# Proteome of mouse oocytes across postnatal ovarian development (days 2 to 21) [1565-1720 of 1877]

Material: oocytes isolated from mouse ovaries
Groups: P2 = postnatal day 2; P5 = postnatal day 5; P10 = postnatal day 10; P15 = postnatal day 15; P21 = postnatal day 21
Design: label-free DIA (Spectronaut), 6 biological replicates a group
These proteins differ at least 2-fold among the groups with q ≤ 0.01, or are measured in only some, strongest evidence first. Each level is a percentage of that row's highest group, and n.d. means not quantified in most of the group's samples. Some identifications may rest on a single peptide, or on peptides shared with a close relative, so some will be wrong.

Fam98c, Family with sequence similarity 98, member C | P2 = 100, P5 = 45, P10 = 51, P15 = 78, P21 = 92
Mtmr9, Myotubularin-related protein 9 | P2 = 49, P5 = 72, P10 = 98, P15 = 100, P21 = 73
Pik3c2a, Phosphatidylinositol 4-phosphate 3-kinase C2 domain-containing subunit alpha | P2 = 100, P5 = 86, P10 = 76, P15 = 47, P21 = 44
Exosc8, Exosome complex component RRP43 | P2 = 100, P5 = 40, P10 = 43, P15 = 52, P21 = 50
Tlr8, Toll-like receptor 8 | P2 = 46, P5 = 72, P10 = 80, P15 = 85, P21 = 100
Sel1l, Protein sel-1 homolog 1 | P2 = 36, P5 = 47, P10 = 40, P15 = 95, P21 = 100
Timm10, Mitochondrial import inner membrane translocase subunit Tim10 | P2 = 100, P5 = 81, P10 = 53, P15 = 40, P21 = 78
Rps24, Small ribosomal subunit protein eS24 | P2 = 100, P5 = 79, P10 = 60, P15 = 49, P21 = 47
Lmna, Prelamin-A/C | P2 = 100, P5 = 66, P10 = 77, P15 = 48, P21 = 63
Ogt, UDP-N-acetylglucosamine--peptide N-acetylglucosaminyltransferase 110 kDa subunit | P2 = 100, P5 = 71, P10 = 68, P15 = 58, P21 = 49
Stau1, Double-stranded RNA-binding protein Staufen homolog 1 | P2 = 71, P5 = 100, P10 = 82, P15 = 56, P21 = 45
Gpat2, Glycerol-3-phosphate acyltransferase 2, mitochondrial | P2 = 100, P5 = 61, P10 = 85, P15 = 62, P21 = 42
Focad, Focadhesin | P2 = 41, P5 = 84, P10 = 86, P15 = 80, P21 = 100
Fibp, Acidic fibroblast growth factor intracellular-binding protein | P2 = 27, P5 = 70, P10 = 91, P15 = 100, P21 = 49
Nbeal1, Neurobeachin-like 1 | P2 = 38, P5 = 70, P10 = 100, P15 = 67, P21 = 44
Cycs, Cytochrome c, somatic | P2 = 100, P5 = 61, P10 = 36, P15 = 78, P21 = 74
Bub3, Mitotic checkpoint protein BUB3 | P2 = 95, P5 = 49, P10 = 58, P15 = 96, P21 = 100
Ect2, Protein ECT2 | P2 = 40, P5 = 62, P10 = 64, P15 = 100, P21 = 35
Kcmf1, E3 ubiquitin-protein ligase KCMF1 | P2 = 37, P5 = 74, P10 = 80, P15 = 100, P21 = 92
Yars2, Tyrosine--tRNA ligase, mitochondrial | P2 = 100, P5 = 42, P10 = 59, P15 = 58, P21 = 48
Casp2, Caspase-2 | P2 = 100, P5 = 34, P10 = 33, P15 = 40, P21 = 31
Ksr1, Kinase suppressor of Ras 1 | P2 = 28, P5 = 51, P10 = 54, P15 = 100, P21 = 87
Poldip2, Polymerase delta-interacting protein 2 | P2 = 100, P5 = 60, P10 = 58, P15 = 50, P21 = 45
Dock7, Dedicator of cytokinesis protein 7 | P2 = 56, P5 = 47, P10 = 51, P15 = 100, P21 = 67
Actl6a, Actin-like protein 6A | P2 = 100, P5 = 73, P10 = 84, P15 = 56, P21 = 49
Bag4, BAG family molecular chaperone regulator 4 | P2 = 100, P5 = 76, P10 = 50, P15 = 45, P21 = 52
Nedd8, Ubiquitin-like protein NEDD8 | P2 = 62, P5 = 49, P10 = 55, P15 = 92, P21 = 100
Mrpl12, Large ribosomal subunit protein bL12m | P2 = 100, P5 = 77, P10 = 71, P15 = 48, P21 = 45
Naxe, NAD(P)H-hydrate epimerase | P2 = 100, P5 = 52, P10 = 50, P15 = 55, P21 = 70
Ctnnb1, Catenin beta-1 | P2 = 81, P5 = 100, P10 = 87, P15 = 65, P21 = 45
Ogfr, Opioid growth factor receptor | P2 = 71, P5 = 95, P10 = 100, P15 = 55, P21 = 47
Il1rap, Interleukin-1 receptor accessory protein | P2 = 26, P5 = 77, P10 = 100, P15 = 57, P21 = 19
Srp14, Signal recognition particle 14 kDa protein | P2 = 100, P5 = 64, P10 = 44, P15 = 45, P21 = 42
Lars2, Probable leucine--tRNA ligase, mitochondrial | P2 = 100, P5 = 27, P10 = 29, P15 = 62, P21 = 48
Irgm2, Immunity-related GTPase family M protein 2 | P2 = 40, P5 = 52, P10 = 65, P15 = 97, P21 = 100
Pcyox1, Prenylcysteine oxidase 1 | P2 = 50, P5 = 60, P10 = 44, P15 = 87, P21 = 100
Patl1, Protein PAT1 homolog 1 | P2 = 100, P5 = 67, P10 = 46, P15 = 33, P21 = 29
Nup205, Nucleoporin 205 | P2 = 93, P5 = 48, P10 = 54, P15 = 91, P21 = 100
Vil1, Villin-1 | P2 = 13, P5 = 34, P10 = 51, P15 = 58, P21 = 100
Tmem70, Transmembrane protein 70, mitochondrial | P2 = 50, P5 = 100, P10 = 94, P15 = 39, P21 = 31
Rps15, 40S ribosomal protein S15 | P2 = 100, P5 = 80, P10 = 66, P15 = 48, P21 = 49
Rps18, Small ribosomal subunit protein uS13 | P2 = 100, P5 = 71, P10 = 62, P15 = 49, P21 = 53
Exosc6, Exosome complex component MTR3 | P2 = 100, P5 = 44, P10 = 57, P15 = 58, P21 = 58
Gga3, ADP-ribosylation factor-binding protein GGA3 | P2 = 49, P5 = 70, P10 = 64, P15 = 100, P21 = 94
Pym1, Partner of Y14 and mago | P2 = 100, P5 = 63, P10 = 68, P15 = 35, P21 = 41
Hsdl1, Inactive hydroxysteroid dehydrogenase-like protein 1 | P2 = 100, P5 = 43, P10 = 35, P15 = 41, P21 = 35
Use1, Vesicle transport protein USE1 | P2 = 46, P5 = 73, P10 = 91, P15 = 100, P21 = 91
Nudt9, ADP-ribose pyrophosphatase, mitochondrial | P2 = 46, P5 = 59, P10 = 63, P15 = 100, P21 = 98
Brcc3, Lys-63-specific deubiquitinase BRCC36 | P2 = 100, P5 = 52, P10 = 41, P15 = 34, P21 = 29
Ndufb8, NADH dehydrogenase [ubiquinone] 1 beta subcomplex subunit 8, mitochondrial | P2 = 100, P5 = 85, P10 = 72, P15 = 51, P21 = 40
Nme2, Nucleoside diphosphate kinase B | P2 = 85, P5 = 100, P10 = 85, P15 = 65, P21 = 41
Ddx42, ATP-dependent RNA helicase DDX42 | P2 = 97, P5 = 100, P10 = 84, P15 = 30, P21 = 20
Rabac1, Prenylated Rab acceptor protein 1 | P2 = 40, P5 = 76, P10 = 66, P15 = 75, P21 = 100
Ptgr2, Prostaglandin reductase 2 | P2 = 100, P5 = 58, P10 = 47, P15 = 35, P21 = 36
Orc5, Origin recognition complex subunit 5 | P2 = 100, P5 = 30, P10 = 36, P15 = 68, P21 = 38
Slc44a1, Choline transporter-like protein 1 | P2 = 38, P5 = 29, P10 = 68, P15 = 88, P21 = 100
Tmem168, Transmembrane protein 168 | P2 = 43, P5 = 50, P10 = 75, P15 = 81, P21 = 100
Vps36, Vacuolar protein-sorting-associated protein 36 | P2 = 100, P5 = 55, P10 = 44, P15 = 40, P21 = 40
Ptbp1, Polypyrimidine tract-binding protein 1 | P2 = 100, P5 = 55, P10 = 42, P15 = 42, P21 = 36
Apoo, MICOS complex subunit Mic26 | P2 = 50, P5 = 56, P10 = 60, P15 = 88, P21 = 100
Ptrh2, Peptidyl-tRNA hydrolase 2, mitochondrial | P2 = 100, P5 = 45, P10 = 39, P15 = 46, P21 = 42
Spart, Spartin | P2 = 45, P5 = 63, P10 = 100, P15 = 54, P21 = 15
Odr4, Protein odr-4 homolog | P2 = 100, P5 = 47, P10 = 48, P15 = 74, P21 = 84
Prkaca, cAMP-dependent protein kinase catalytic subunit alpha | P2 = 82, P5 = 100, P10 = 71, P15 = 28, P21 = 19
Ctdp1, RNA polymerase II subunit A C-terminal domain phosphatase | P2 = 100, P5 = 36, P10 = 37, P15 = 23, P21 = 21
Vamp4, Vesicle-associated membrane protein 4 | P2 = 46, P5 = 57, P10 = 87, P15 = 88, P21 = 100
Cpox, Oxygen-dependent coproporphyrinogen-III oxidase, mitochondrial | P2 = 90, P5 = 100, P10 = 88, P15 = 46, P21 = 46
Rps26, Small ribosomal subunit protein eS26 | P2 = 100, P5 = 70, P10 = 59, P15 = 40, P21 = 39
Ndufb9, NADH dehydrogenase [ubiquinone] 1 beta subcomplex subunit 9 | P2 = 100, P5 = 72, P10 = 56, P15 = 52, P21 = 48
Rgs22, Regulator of G-protein signaling 22 | P2 = 30, P5 = 46, P10 = 77, P15 = 75, P21 = 100
Tomm22, Mitochondrial import receptor subunit TOM22 homolog | P2 = 100, P5 = 65, P10 = 53, P15 = 26, P21 = 21
Mrps18b, Small ribosomal subunit protein mS40 | P2 = 100, P5 = 75, P10 = 75, P15 = 39, P21 = 32
Ppm1f, Protein phosphatase 1F | P2 = 48, P5 = 91, P10 = 89, P15 = 100, P21 = 97
Chid1, Chitinase domain-containing protein 1 | P2 = 100, P5 = 56, P10 = 45, P15 = 52, P21 = 70
Ado, 2-aminoethanethiol dioxygenase | P2 = 100, P5 = 47, P10 = 46, P15 = 51, P21 = 55
Ndufa13, NADH dehydrogenase [ubiquinone] 1 alpha subcomplex subunit 13 | P2 = 100, P5 = 72, P10 = 64, P15 = 51, P21 = 48
Arhgef16, Rho guanine nucleotide exchange factor 16 | P2 = 49, P5 = 89, P10 = 100, P15 = 89, P21 = 95
Cyth2, Cytohesin-2 | P2 = 27, P5 = 39, P10 = 44, P15 = 71, P21 = 100
Rplp2, Large ribosomal subunit protein P2 | P2 = 100, P5 = 87, P10 = 82, P15 = 54, P21 = 43
Ufsp2, Ufm1-specific protease 2 | P2 = 100, P5 = 48, P10 = 48, P15 = 81, P21 = 78
Znfx1, NFX1-type zinc finger-containing protein 1 | P2 = 22, P5 = 34, P10 = 30, P15 = 74, P21 = 100
Ptprf, Receptor-type tyrosine-protein phosphatase F | P2 = 46, P5 = 65, P10 = 100, P15 = 54, P21 = 50
Wdr48, WD repeat-containing protein 48 | P2 = 42, P5 = 43, P10 = 50, P15 = 79, P21 = 100
Tkfc, Triokinase/FMN cyclase | P2 = 100, P5 = 36, P10 = 42, P15 = 45, P21 = 93
Ormdl1, ORM1-like protein 1 | P2 = 80, P5 = 99, P10 = 100, P15 = 40, P21 = 50
Capn7, Calpain-7 | P2 = 32, P5 = 48, P10 = 52, P15 = 100, P21 = 86
Pcbd2, 4a-hydroxytetrahydrobiopterin dehydratase | P2 = 100, P5 = 42, P10 = 39, P15 = 47, P21 = 47
Git1, ARF GTPase-activating protein GIT1 | P2 = 75, P5 = 100, P10 = 99, P15 = 64, P21 = 49
Itga6, Integrin alpha-6 | P2 = 48, P5 = 66, P10 = 100, P15 = 86, P21 = 94
Pafah1b2, Platelet-activating factor acetylhydrolase IB subunit alpha2 | P2 = 100, P5 = 65, P10 = 58, P15 = 44, P21 = 48
Nlrp4c, NACHT, LRR and PYD domains-containing protein 4C | P2 = 46, P5 = 100, P10 = 94, P15 = 57, P21 = 28
Mrtfa, Myocardin-related transcription factor A | P2 = 53, P5 = 100, P10 = 71, P15 = 26, P21 = 18
Cox17, Cytochrome c oxidase copper chaperone | P2 = 85, P5 = 54, P10 = 29, P15 = 46, P21 = 100
Ipo8, Importin-8 | P2 = 82, P5 = 92, P10 = 100, P15 = 46, P21 = 57
Mphosph10, U3 small nucleolar ribonucleoprotein protein MPP10 | P2 = 30, P5 = 34, P10 = 49, P15 = 72, P21 = 100
Babam1, BRISC and BRCA1-A complex member 1 | P2 = 100, P5 = 62, P10 = 64, P15 = 49, P21 = 44
Bcl2l1, Bcl-2-like protein 1 | P2 = 30, P5 = 51, P10 = 58, P15 = 100, P21 = 73
Nup43, Nucleoporin Nup43 | P2 = 100, P5 = 56, P10 = 42, P15 = 59, P21 = 57
Ndufb2, NADH dehydrogenase [ubiquinone] 1 beta subcomplex subunit 2, mitochondrial | P2 = 100, P5 = 84, P10 = 57, P15 = 47, P21 = 33
Actg1, Actin, cytoplasmic 2 | P2 = 40, P5 = 60, P10 = 85, P15 = 100, P21 = 81
Ppil1, Peptidyl-prolyl cis-trans isomerase-like 1 | P2 = 100, P5 = 51, P10 = 68, P15 = 51, P21 = 49
Eif2b2, Translation initiation factor eIF2B subunit beta | P2 = 80, P5 = 100, P10 = 93, P15 = 45, P21 = 51
Ciao2b, Cytosolic iron-sulfur assembly component 2B | P2 = 68, P5 = 57, P10 = 48, P15 = 59, P21 = 100
Herc2, E3 ubiquitin-protein ligase HERC2 | P2 = 47, P5 = 88, P10 = 100, P15 = 86, P21 = 92
Ermp1, Endoplasmic reticulum metallopeptidase 1 | P2 = 51, P5 = 40, P10 = 44, P15 = 49, P21 = 100
Ptpra, Receptor-type tyrosine-protein phosphatase alpha | P2 = 26, P5 = 41, P10 = 67, P15 = 100, P21 = 66
Slc25a5, ADP/ATP translocase 2 | P2 = 49, P5 = 64, P10 = 64, P15 = 93, P21 = 100
Atpif1, ATP synthase F1 subunit epsilon | P2 = 37, P5 = 57, P10 = 68, P15 = 78, P21 = 100
Ylpm1, YLP motif-containing protein 1 | P2 = 100, P5 = 73, P10 = 64, P15 = 28, P21 = 41
Banf1, Barrier-to-autointegration factor | P2 = 100, P5 = 74, P10 = 40, P15 = 28, P21 = 25
Alkbh5, RNA demethylase ALKBH5 | P2 = 86, P5 = 76, P10 = 43, P15 = 90, P21 = 100
Rap1gds1, Rap1 GTPase-GDP dissociation stimulator 1 | P2 = 49, P5 = 75, P10 = 64, P15 = 82, P21 = 100
Chmp2a, Charged multivesicular body protein 2a | P2 = 44, P5 = 56, P10 = 72, P15 = 91, P21 = 100
Nxn, Nucleoredoxin | P2 = 56, P5 = 38, P10 = 37, P15 = 100, P21 = 90
mt-Nd3, NADH-ubiquinone oxidoreductase chain 3 | P2 = 100, P5 = 71, P10 = 70, P15 = 34, P21 = 45
Cog1, Conserved oligomeric Golgi complex subunit 1 | P2 = 100, P5 = 59, P10 = 64, P15 = 47, P21 = 55
Rplp1, Large ribosomal subunit protein P1 | P2 = 100, P5 = 87, P10 = 74, P15 = 53, P21 = 48
Rab24, Ras-related protein Rab-24 | P2 = 100, P5 = 79, P10 = 81, P15 = 35, P21 = 34
Ndufa7, NADH dehydrogenase [ubiquinone] 1 alpha subcomplex subunit 7 | P2 = 100, P5 = 70, P10 = 62, P15 = 49, P21 = 42
Wwp2, NEDD4-like E3 ubiquitin-protein ligase WWP2 | P2 = 100, P5 = 73, P10 = 82, P15 = 63, P21 = 44
Exosc5, Exosome complex component RRP46 | P2 = 100, P5 = 34, P10 = 42, P15 = 38, P21 = 39
Wdr36, WD repeat domain 36 | P2 = 100, P5 = 49, P10 = 46, P15 = 59, P21 = 58
Med4, Mediator of RNA polymerase II transcription subunit 4 | P2 = 50, P5 = 39, P10 = 42, P15 = 71, P21 = 100
Sh3gl1, Endophilin-A2 | P2 = 50, P5 = 68, P10 = 68, P15 = 100, P21 = 93
Trim25, E3 ubiquitin/ISG15 ligase TRIM25 | P2 = 100, P5 = 58, P10 = 44, P15 = 28, P21 = 19
Taf10, Transcription initiation factor TFIID subunit 10 | P2 = 100, P5 = 50, P10 = 38, P15 = 27, P21 = 31
Tubg1, Tubulin gamma-1 chain | P2 = 62, P5 = 47, P10 = 54, P15 = 100, P21 = 89
Fbp2, Fructose-1,6-bisphosphatase isozyme 2 | P2 = 46, P5 = 63, P10 = 100, P15 = 75, P21 = 83
Txlng, Gamma-taxilin | P2 = 100, P5 = 60, P10 = 64, P15 = 46, P21 = 58
Zc2hc1a, Zinc finger C2HC domain-containing protein 1A | P2 = 83, P5 = 100, P10 = 93, P15 = 35, P21 = 66
Sdhaf2, Succinate dehydrogenase assembly factor 2, mitochondrial | P2 = 89, P5 = 100, P10 = 38, P15 = 22, P21 = 27
Tmod3, Tropomodulin-3 | P2 = 32, P5 = 44, P10 = 69, P15 = 100, P21 = 73
Cd2bp2, CD2 antigen cytoplasmic tail-binding protein 2 | P2 = 100, P5 = 67, P10 = 51, P15 = 46, P21 = 41
Dcaf6, DDB1- and CUL4-associated factor 6 | P2 = 27, P5 = 83, P10 = 98, P15 = 100, P21 = 74
Tmsb10, Thymosin beta-10 | P2 = 50, P5 = 78, P10 = 97, P15 = 100, P21 = 79
Rpl37a, Large ribosomal subunit protein eL43 | P2 = 100, P5 = 90, P10 = 69, P15 = 52, P21 = 40
Haus8, HAUS augmin-like complex subunit 8 | P2 = 41, P5 = 82, P10 = 76, P15 = 96, P21 = 100
Ppt1, Palmitoyl-protein thioesterase 1 | P2 = 66, P5 = 100, P10 = 37, P15 = 40, P21 = 64
Akt3, RAC-gamma serine/threonine-protein kinase | P2 = 68, P5 = 59, P10 = 47, P15 = 100, P21 = 83
Gpt2, Alanine aminotransferase 2 | P2 = 37, P5 = 65, P10 = 66, P15 = 84, P21 = 100
Ndufa2, NADH dehydrogenase [ubiquinone] 1 alpha subcomplex subunit 2 | P2 = 100, P5 = 78, P10 = 67, P15 = 56, P21 = 47
Fut8, Alpha-(1,6)-fucosyltransferase | P2 = 100, P5 = 45, P10 = 36, P15 = 82, P21 = 66
Herc4, Probable E3 ubiquitin-protein ligase HERC4 | P2 = 100, P5 = 55, P10 = 76, P15 = 67, P21 = 48
Usp32, Ubiquitin carboxyl-terminal hydrolase 32 | P2 = 63, P5 = 100, P10 = 92, P15 = 54, P21 = 42
Yif1b, Protein YIF1B | P2 = 100, P5 = 56, P10 = 69, P15 = 53, P21 = 35
Natd1, Protein NATD1 | P2 = 46, P5 = 73, P10 = 53, P15 = 73, P21 = 100
Fbxo22, F-box only protein 22 | P2 = 100, P5 = 79, P10 = 85, P15 = 59, P21 = 49
Pofut1, GDP-fucose protein O-fucosyltransferase 1 | P2 = 100, P5 = 70, P10 = 38, P15 = 53, P21 = 28
Ccnb1, G2/mitotic-specific cyclin-B1 | P2 = 100, P5 = 57, P10 = 36, P15 = 44, P21 = 49
Pnkp, Bifunctional polynucleotide phosphatase/kinase | P2 = 100, P5 = 63, P10 = 87, P15 = 62, P21 = 37
Acad8, Isobutyryl-CoA dehydrogenase, mitochondrial | P2 = 100, P5 = 62, P10 = 51, P15 = 33, P21 = 30
Mdp1, Magnesium-dependent phosphatase 1 | P2 = 100, P5 = 30, P10 = 24, P15 = 38, P21 = 54
Commd6, COMM domain-containing protein 6 | P2 = 100, P5 = 48, P10 = 41, P15 = 45, P21 = 50
Sec61b, Protein transport protein Sec61 subunit beta | P2 = 42, P5 = 100, P10 = 67, P15 = 55, P21 = 48
Sars2, Serine--tRNA ligase, mitochondrial | P2 = 100, P5 = 73, P10 = 73, P15 = 48, P21 = 51
Gan, Gigaxonin | P2 = 58, P5 = 41, P10 = 39, P15 = 65, P21 = 100